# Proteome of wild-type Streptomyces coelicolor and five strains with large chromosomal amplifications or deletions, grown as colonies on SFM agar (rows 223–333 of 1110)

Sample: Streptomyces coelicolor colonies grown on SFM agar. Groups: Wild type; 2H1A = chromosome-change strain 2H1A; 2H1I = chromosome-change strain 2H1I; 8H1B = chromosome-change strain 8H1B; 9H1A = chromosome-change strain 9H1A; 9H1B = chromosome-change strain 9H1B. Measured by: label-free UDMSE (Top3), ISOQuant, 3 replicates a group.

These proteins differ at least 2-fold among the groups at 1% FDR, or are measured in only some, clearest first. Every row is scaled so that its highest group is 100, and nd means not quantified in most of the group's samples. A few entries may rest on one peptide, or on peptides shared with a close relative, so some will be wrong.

- SCO5320 (42.8 kDa protein in whiE locus): Wild type = 100, 2H1A = 30, 2H1I = 11, 8H1B = 34, 9H1A = 17, 9H1B = 43
- SCO6972: Wild type = 100, 2H1A = 91, 2H1I = 4, 8H1B = 40, 9H1A = 8, 9H1B = 34
- SCO6549 (Methyltransferase domain-containing protein): Wild type = 84, 2H1A = 100, 2H1I = 17, 8H1B = 25, 9H1A = 22, 9H1B = 25
- SCO5077: Wild type = 23, 2H1A = 79, 2H1I = 70, 8H1B = 97, 9H1A = 68, 9H1B = 100
- SCO6963 (Lipoprotein): Wild type = 100, 2H1A = 35, 2H1I = 11, 8H1B = 31, 9H1A = nd, 9H1B = 33
- SCO2640: Wild type = 22, 2H1A = 24, 2H1I = 66, 8H1B = 26, 9H1A = 100, 9H1B = 25
- SCO1565 (glycerophosphodiester phosphodiesterase): Wild type = 33, 2H1A = 69, 2H1I = 16, 8H1B = 100, 9H1A = 19, 9H1B = 94
- SCO0958 (Diacylglycerol O-acyltransferase): Wild type = 45, 2H1A = 35, 2H1I = 15, 8H1B = 64, 9H1A = 14, 9H1B = 100
- SCO6409: Wild type = 100, 2H1A = 26, 2H1I = 14, 8H1B = 20, 9H1A = 22, 9H1B = 23
- SCO5796: Wild type = 17, 2H1A = 18, 2H1I = 74, 8H1B = 17, 9H1A = 100, 9H1B = 16
- SCO0361 (Fumarylacetoacetase-like C-terminal domain-containing protein): Wild type = 11, 2H1A = 13, 2H1I = 100, 8H1B = 32, 9H1A = 28, 9H1B = 13
- SCO0214 (Pyridoxamine 5'-phosphate oxidase family protein): Wild type = nd, 2H1A = nd, 2H1I = 100, 8H1B = 14, 9H1A = 6, 9H1B = 5
- SCO0638 (Lipoprotein): Wild type = 100, 2H1A = 47, 2H1I = 8, 8H1B = 15, 9H1A = nd, 9H1B = 14
- SCO6566 (ROK family protein): Wild type = 16, 2H1A = 84, 2H1I = 95, 8H1B = 33, 9H1A = 100, 9H1B = 39
- tal1 (Transaldolase 1): Wild type = 15, 2H1A = 48, 2H1I = 63, 8H1B = 72, 9H1A = 100, 9H1B = 61
- SCO0302 (TetR-family transcriptional regulator): Wild type = nd, 2H1A = nd, 2H1I = 100, 8H1B = 22, 9H1A = nd, 9H1B = 8
- SCO0960 (Hydrolase (Putative secreted protein)): Wild type = nd, 2H1A = 29, 2H1I = 91, 8H1B = 19, 9H1A = 100, 9H1B = 22
- SCO0494 (Iron-siderophore binding lipoprotein): Wild type = 100, 2H1A = 72, 2H1I = 45, 8H1B = 54, 9H1A = 23, 9H1B = 59
- dao (D-amino-acid oxidase): Wild type = 20, 2H1A = 38, 2H1I = 82, 8H1B = 46, 9H1A = 100, 9H1B = 45
- SCO4252 (Phage tail protein): Wild type = 15, 2H1A = 16, 2H1I = 88, 8H1B = 27, 9H1A = 100, 9H1B = 28
- SCO4754 (Transcriptional regulator): Wild type = 6, 2H1A = 12, 2H1I = 100, 8H1B = 14, 9H1A = 63, 9H1B = 19
- SCO5244: Wild type = 100, 2H1A = 56, 2H1I = 34, 8H1B = 55, 9H1A = 19, 9H1B = 58
- SCO6631 (Membrane protein): Wild type = 100, 2H1A = 80, 2H1I = 21, 8H1B = 65, 9H1A = 9, 9H1B = 63
- SCO6611 (Pyridoxamine 5'-phosphate oxidase N-terminal domain-containing protein): Wild type = 100, 2H1A = 47, 2H1I = 12, 8H1B = 25, 9H1A = 18, 9H1B = 23
- SCO1639 (peptidylprolyl isomerase): Wild type = 100, 2H1A = 81, 2H1I = 35, 8H1B = 98, 9H1A = 27, 9H1B = 93
- SCO2892 (Secreted protein): Wild type = 68, 2H1A = 72, 2H1I = 20, 8H1B = 90, 9H1A = 14, 9H1B = 100
- SCO6097: Wild type = 16, 2H1A = 22, 2H1I = 74, 8H1B = 21, 9H1A = 100, 9H1B = 20
- SCO2524 (Uncharacterized protein): Wild type = 100, 2H1A = 47, 2H1I = 27, 8H1B = 52, 9H1A = 25, 9H1B = 49
- SCO6104 (Secreted protein): Wild type = 17, 2H1A = 10, 2H1I = 55, 8H1B = 12, 9H1A = 100, 9H1B = 21
- SCO3111 (ABC transport system ATP-binding protein): Wild type = nd, 2H1A = nd, 2H1I = 95, 8H1B = 24, 9H1A = 100, 9H1B = 16
- SCO6099: Wild type = 20, 2H1A = 19, 2H1I = 94, 8H1B = 16, 9H1A = 100, 9H1B = 17
- hpd (4-hydroxyphenylpyruvate dioxygenase): Wild type = 100, 2H1A = 26, 2H1I = 16, 8H1B = 21, 9H1A = 13, 9H1B = 23
- SCO6041 (Coproporphyrinogen III oxidase): Wild type = 16, 2H1A = 29, 2H1I = 30, 8H1B = 70, 9H1A = 30, 9H1B = 100
- SCO6276 (Secreted protein): Wild type = 17, 2H1A = 65, 2H1I = 68, 8H1B = 66, 9H1A = 100, 9H1B = 55
- SCO0310 (TetR-family transcriptional regulator): Wild type = 46, 2H1A = 47, 2H1I = 100, 8H1B = 62, 9H1A = 15, 9H1B = 48
- SCO3222 (Secreted protein): Wild type = 12, 2H1A = 14, 2H1I = 100, 8H1B = 42, 9H1A = 39, 9H1B = 35
- argG (Argininosuccinate synthase): Wild type = 88, 2H1A = 81, 2H1I = 21, 8H1B = 100, 9H1A = 25, 9H1B = 87
- SCO6090 (Antibiotic resistance macrolide glycosyltransferase): Wild type = nd, 2H1A = 11, 2H1I = 65, 8H1B = 19, 9H1A = 100, 9H1B = 17
- SCO0617 (Probable phosphoketolase): Wild type = 23, 2H1A = 18, 2H1I = 14, 8H1B = 74, 9H1A = nd, 9H1B = 100
- SCO5178 (Probable adenylyltransferase/sulfurtransferase MoeZ): Wild type = 28, 2H1A = 49, 2H1I = 95, 8H1B = 51, 9H1A = 100, 9H1B = 50
- SCO2591 (Secreted protein): Wild type = 25, 2H1A = 23, 2H1I = 97, 8H1B = 23, 9H1A = 100, 9H1B = 23
- SCO2593 (Uncharacterized protein): Wild type = 20, 2H1A = 36, 2H1I = 82, 8H1B = 31, 9H1A = 100, 9H1B = 34
- SCO2530 (Metalloprotease): Wild type = 100, 2H1A = 71, 2H1I = 17, 8H1B = 58, 9H1A = 14, 9H1B = 35
- SCO6484 (PAS domain-containing protein): Wild type = 95, 2H1A = 100, 2H1I = 17, 8H1B = 57, 9H1A = 19, 9H1B = 91
- SCO5285: Wild type = nd, 2H1A = 16, 2H1I = 100, 8H1B = 15, 9H1A = 55, 9H1B = 15
- SCO5196 (AIM24 family protein): Wild type = 77, 2H1A = 100, 2H1I = 13, 8H1B = 88, 9H1A = 18, 9H1B = 92
- SCO1204 (Aldehyde dehydrogenase): Wild type = 100, 2H1A = 52, 2H1I = 17, 8H1B = 45, 9H1A = 32, 9H1B = 50
- SCO2385 (Pirin family protein): Wild type = 93, 2H1A = 100, 2H1I = 30, 8H1B = 86, 9H1A = 23, 9H1B = 87
- SCO4228 (Phosphate-specific transport system accessory protein PhoU): Wild type = 83, 2H1A = 99, 2H1I = 19, 8H1B = 92, 9H1A = 17, 9H1B = 100
- SCO0666: Wild type = 100, 2H1A = 48, 2H1I = 9, 8H1B = 46, 9H1A = 14, 9H1B = 58
- SCO3481 (Glycosyl hydrolase): Wild type = 100, 2H1A = 15, 2H1I = 38, 8H1B = 22, 9H1A = 23, 9H1B = 13
- SCO1113 (Glycosyl hydrolase): Wild type = 31, 2H1A = 100, 2H1I = 36, 8H1B = 72, 9H1A = 26, 9H1B = 72
- SCO0284 (Alpha-galactosidase): Wild type = 78, 2H1A = 20, 2H1I = 100, 8H1B = 59, 9H1A = 30, 9H1B = 27
- SCO3377 (BlaI/MecI/CopY family transcriptional regulator): Wild type = 100, 2H1A = 61, 2H1I = 28, 8H1B = 48, 9H1A = 20, 9H1B = 50
- SCO6148 (Radical SAM protein): Wild type = 21, 2H1A = 39, 2H1I = 80, 8H1B = 34, 9H1A = 100, 9H1B = 32
- SCO1196 (Altered inheritance of mitochondria protein 6): Wild type = 51, 2H1A = 88, 2H1I = nd, 8H1B = 100, 9H1A = 13, 9H1B = 99
- SCO1878 (Secreted protein): Wild type = nd, 2H1A = 33, 2H1I = nd, 8H1B = 100, 9H1A = 14, 9H1B = 85
- SCO2520 (Membrane protein): Wild type = 100, 2H1A = 49, 2H1I = 26, 8H1B = 70, 9H1A = 21, 9H1B = 69
- SCO1361 (Pyridoxamine 5'-phosphate oxidase family protein): Wild type = 21, 2H1A = 16, 2H1I = 100, 8H1B = 23, 9H1A = 43, 9H1B = 23
- SCO6513 (Peptide chain release factor 1): Wild type = 100, 2H1A = 10, 2H1I = nd, 8H1B = nd, 9H1A = nd, 9H1B = 12
- SCO2522 (Uncharacterized protein): Wild type = 100, 2H1A = 57, 2H1I = 17, 8H1B = 60, 9H1A = 16, 9H1B = 52
- SCO4077: Wild type = 100, 2H1A = 63, 2H1I = 21, 8H1B = 65, 9H1A = 17, 9H1B = 81
- SCO7250 (N-acetylmuramoyl-L-alanine amidase): Wild type = 84, 2H1A = 100, 2H1I = nd, 8H1B = 21, 9H1A = nd, 9H1B = 15
- SCO5317 (Putative polyketide beta-ketoacyl synthase 2): Wild type = 100, 2H1A = 14, 2H1I = nd, 8H1B = 17, 9H1A = nd, 9H1B = 22
- SCO5248 (N-acetylmuramoyl-L-alanine amidase domain-containing protein): Wild type = 100, 2H1A = 41, 2H1I = 13, 8H1B = 43, 9H1A = nd, 9H1B = 32
- SCO0345 (Probable IclR family regulator (Putative secreted protein)): Wild type = nd, 2H1A = nd, 2H1I = 100, 8H1B = 10, 9H1A = 13, 9H1B = nd
- htpG (Chaperone protein HtpG): Wild type = 100, 2H1A = 16, 2H1I = 19, 8H1B = 13, 9H1A = 13, 9H1B = 17
- SCO3947: Wild type = 20, 2H1A = 27, 2H1I = 100, 8H1B = 23, 9H1A = 83, 9H1B = 20
- SCO6995 (Protease): Wild type = 31, 2H1A = 68, 2H1I = 18, 8H1B = 100, 9H1A = 21, 9H1B = 75
- SCO2065 (DUF2252 domain-containing protein): Wild type = 23, 2H1A = 53, 2H1I = 98, 8H1B = 55, 9H1A = 100, 9H1B = 50
- SCO5519 (proline dehydrogenase): Wild type = 14, 2H1A = 12, 2H1I = 100, 8H1B = 10, 9H1A = 36, 9H1B = 13
- SCO0203 (Two-component sensor): Wild type = 19, 2H1A = 18, 2H1I = 100, 8H1B = 36, 9H1A = 21, 9H1B = 20
- SCO4295: Wild type = 69, 2H1A = 64, 2H1I = 7, 8H1B = 99, 9H1A = 6, 9H1B = 100
- ureC1 (Urease subunit alpha 1): Wild type = 71, 2H1A = 100, 2H1I = 17, 8H1B = 63, 9H1A = 36, 9H1B = 68
- SCO0260 (ABM domain-containing protein): Wild type = 16, 2H1A = 23, 2H1I = 100, 8H1B = 39, 9H1A = 15, 9H1B = 17
- SCO0591 (Lysozyme): Wild type = 100, 2H1A = 40, 2H1I = nd, 8H1B = 27, 9H1A = nd, 9H1B = 21
- SCO0850 (Membrane protein): Wild type = 72, 2H1A = 96, 2H1I = 9, 8H1B = 89, 9H1A = 11, 9H1B = 100
- SCO0297 (Secreted protein): Wild type = 23, 2H1A = 12, 2H1I = 100, 8H1B = 21, 9H1A = nd, 9H1B = 6
- rimO (Ribosomal protein uS12 methylthiotransferase RimO): Wild type = 17, 2H1A = 26, 2H1I = 92, 8H1B = 66, 9H1A = 100, 9H1B = 52
- SCO4678 (HTH cro/C1-type domain-containing protein): Wild type = 100, 2H1A = 59, 2H1I = 17, 8H1B = 28, 9H1A = nd, 9H1B = 29
- argS (Arginine--tRNA ligase): Wild type = 40, 2H1A = 36, 2H1I = 87, 8H1B = 32, 9H1A = 100, 9H1B = 32
- SCO4142: Wild type = 90, 2H1A = 100, 2H1I = 23, 8H1B = 85, 9H1A = 18, 9H1B = 88
- SCO2758: Wild type = 78, 2H1A = 100, 2H1I = 21, 8H1B = 91, 9H1A = 28, 9H1B = 82
- glpK2 (Glycerol kinase 2): Wild type = 26, 2H1A = 33, 2H1I = 76, 8H1B = 49, 9H1A = 100, 9H1B = 50
- SCO3834 (3-Hydroxyacyl-CoA dehydrogenase): Wild type = 24, 2H1A = 100, 2H1I = 32, 8H1B = 40, 9H1A = 28, 9H1B = 41
- SCO4055 (Alcohol dehydrogenase): Wild type = 100, 2H1A = 68, 2H1I = 17, 8H1B = 52, 9H1A = 20, 9H1B = 72
- SCO2275 (Lipoprotein): Wild type = 100, 2H1A = 63, 2H1I = 22, 8H1B = 45, 9H1A = 21, 9H1B = 46
- SCO6027 (Acetyl-coa acetyltransferase (Thiolase)): Wild type = 27, 2H1A = 49, 2H1I = 100, 8H1B = 41, 9H1A = 97, 9H1B = 41
- SCO7130 (DUF427 domain-containing protein): Wild type = 47, 2H1A = 100, 2H1I = nd, 8H1B = 14, 9H1A = nd, 9H1B = nd
- SCO4316 (ATP/GTP binding protein): Wild type = 23, 2H1A = 27, 2H1I = 85, 8H1B = 20, 9H1A = 100, 9H1B = 21
- SCO4164: Wild type = 23, 2H1A = 66, 2H1I = 82, 8H1B = 54, 9H1A = 100, 9H1B = 52
- SCO3119 (histidine kinase): Wild type = 19, 2H1A = 36, 2H1I = 88, 8H1B = 39, 9H1A = 100, 9H1B = 35
- SCO5044: Wild type = 30, 2H1A = 43, 2H1I = 77, 8H1B = 48, 9H1A = 100, 9H1B = 47
- SCO2986 (Organic hydroperoxide resistance protein): Wild type = 33, 2H1A = 69, 2H1I = 42, 8H1B = 100, 9H1A = 17, 9H1B = 91
- SCO3877 (6-phosphogluconate dehydrogenase): Wild type = 25, 2H1A = 28, 2H1I = 98, 8H1B = 34, 9H1A = 100, 9H1B = 35
- SCO1841 (VOC domain-containing protein): Wild type = 29, 2H1A = 98, 2H1I = 62, 8H1B = 100, 9H1A = 49, 9H1B = 84
- SCO3480 (3,6-anhydro-alpha-L-galactonate cycloisomerase): Wild type = 82, 2H1A = nd, 2H1I = 100, 8H1B = 18, 9H1A = nd, 9H1B = 13
- SCO7112 (ECF-family RNA polymerase sigma factor): Wild type = 92, 2H1A = 100, 2H1I = nd, 8H1B = 16, 9H1A = nd, 9H1B = nd
- SCO0948 (Alpha-mannosidase): Wild type = 100, 2H1A = 52, 2H1I = 23, 8H1B = 42, 9H1A = 22, 9H1B = 42
- SCO5535 (Carboxyl transferase): Wild type = 29, 2H1A = 41, 2H1I = 29, 8H1B = 100, 9H1A = 43, 9H1B = 93
- SCO2371: Wild type = 64, 2H1A = 76, 2H1I = 32, 8H1B = 96, 9H1A = 32, 9H1B = 100
- SCO0257 (Amidohydrolase-related domain-containing protein): Wild type = nd, 2H1A = nd, 2H1I = 100, 8H1B = 11, 9H1A = nd, 9H1B = nd
- SCO3328 (Helix-turn-helix domain-containing protein): Wild type = 100, 2H1A = 80, 2H1I = 23, 8H1B = 76, 9H1A = 41, 9H1B = 77
- SCO2004 (Formate dehydrogenase): Wild type = 20, 2H1A = 34, 2H1I = 77, 8H1B = 37, 9H1A = 100, 9H1B = 42
- SCO1425 (AsnC-family transcriptional regulatory protein): Wild type = 92, 2H1A = 75, 2H1I = 18, 8H1B = 76, 9H1A = 12, 9H1B = 100
- mqnC (Cyclic dehypoxanthine futalosine synthase): Wild type = 23, 2H1A = 29, 2H1I = 64, 8H1B = 43, 9H1A = 100, 9H1B = 37
- SCO6834: Wild type = 17, 2H1A = 95, 2H1I = 72, 8H1B = 76, 9H1A = 100, 9H1B = 77
- trxA (Thioredoxin 1): Wild type = 21, 2H1A = 22, 2H1I = 98, 8H1B = 42, 9H1A = 100, 9H1B = 44
- SCO6220 (RHS repeat-associated core domain-containing protein): Wild type = 24, 2H1A = 22, 2H1I = 87, 8H1B = 38, 9H1A = 100, 9H1B = 41
- SCO6102 (assimilatory sulfite reductase (ferredoxin)): Wild type = 19, 2H1A = 41, 2H1I = 74, 8H1B = 35, 9H1A = 100, 9H1B = 34
- SCO6009 (Solute-binding protein): Wild type = 29, 2H1A = 56, 2H1I = 100, 8H1B = 53, 9H1A = 95, 9H1B = 57